Amino acid levels in mouse gastrocnemius muscle from insulin-resistance models, with and without colchicine

Gastrocnemius muscle was taken from control mice, high-fat-diet obese mice, mice lacking the insulin receptor in muscle, and mice lacking both the insulin and IGF-1 receptors in muscle. Each group received either saline or colchicine. Colchicine disrupts microtubules, which blocks delivery of autophagosomes to lysosomes, so it is used here to inhibit autophagic protein breakdown. A targeted panel of free amino acids and related metabolites was measured in the muscle to see how receptor loss, obesity and blocked autophagy shape amino acid pools.

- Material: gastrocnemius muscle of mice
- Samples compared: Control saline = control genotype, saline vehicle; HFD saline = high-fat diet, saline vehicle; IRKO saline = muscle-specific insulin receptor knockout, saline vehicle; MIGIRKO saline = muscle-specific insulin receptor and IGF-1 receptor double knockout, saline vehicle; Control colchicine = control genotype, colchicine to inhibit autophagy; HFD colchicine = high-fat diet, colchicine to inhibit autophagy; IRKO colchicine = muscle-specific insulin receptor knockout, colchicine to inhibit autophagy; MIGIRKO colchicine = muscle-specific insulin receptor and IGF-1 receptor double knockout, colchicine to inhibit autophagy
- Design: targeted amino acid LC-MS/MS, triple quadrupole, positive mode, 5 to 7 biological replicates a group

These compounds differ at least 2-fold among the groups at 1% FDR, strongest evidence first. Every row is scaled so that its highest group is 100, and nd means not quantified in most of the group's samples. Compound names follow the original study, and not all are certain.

| name | Control saline | HFD saline | IRKO saline | MIGIRKO saline | Control colchicine | HFD colchicine | IRKO colchicine | MIGIRKO colchicine |
| --- | --- | --- | --- | --- | --- | --- | --- | --- |
| Anserine | 70 | 100 | 34 | 11 | 54 | 96 | 31 | 9 |
| Carnosine | 100 | 91 | 57 | 22 | 76 | 81 | 55 | 23 |
| Glutamic acid | 30 | 12 | 39 | 100 | 27 | 25 | 40 | 92 |
| Sarcosine | 91 | 23 | 87 | 65 | 100 | 8 | 79 | 80 |
| beta-Alanine | 95 | 27 | 86 | 74 | 100 | 11 | 77 | 89 |
| Phosphoethanolamine | 27 | 19 | 65 | 92 | 26 | 25 | 57 | 100 |
| 4-Aminobutyric acid or Proline | 15 | 11 | 35 | 87 | 12 | 12 | 60 | 100 |
| Glycine | 63 | 39 | 100 | 95 | 46 | 25 | 83 | 85 |
| 2-Aminoadipic acid | 28 | 25 | 56 | 100 | 24 | 28 | 33 | 99 |
| 2-Aminobutyric acid | 7 | 100 | 10 | 7 | 5 | 18 | 6 | 7 |
| Ornithine | 66 | 41 | 59 | 100 | 45 | 33 | 64 | 96 |
| Serine | 47 | 48 | 71 | 72 | 39 | 40 | 54 | 100 |
| Cystine | 53 | 57 | 100 | 93 | 41 | 37 | 83 | 99 |
| Glutamine | 51 | 56 | 83 | 89 | 47 | 42 | 67 | 100 |
| Aspartic acid | 44 | 56 | 48 | 100 | 39 | 62 | 38 | 86 |
| Hydroxyproline | 100 | 52 | 86 | 84 | 79 | 35 | 90 | 88 |
| Asparagine | 51 | 56 | 97 | 90 | 43 | 52 | 97 | 100 |
| Tyrosine | 80 | 67 | 86 | 78 | 60 | 45 | 100 | 73 |
| Arginine | 87 | 54 | 63 | 72 | 92 | 39 | 53 | 100 |
| Leucine | 48 | 75 | 62 | 77 | 60 | 66 | 65 | 100 |

The histidine dipeptides anserine and carnosine are lowest in double-receptor-knockout muscle under both treatments, while glutamate, phosphoethanolamine and 2-aminoadipic acid are highest there. Double-knockout muscle is markedly atrophic, so some of these differences may reflect changes in fibre composition as well as in signalling. High-fat-diet muscle has low sarcosine and beta-alanine under both treatments, and 2-aminobutyric acid peaks sharply only in saline-treated high-fat-diet mice.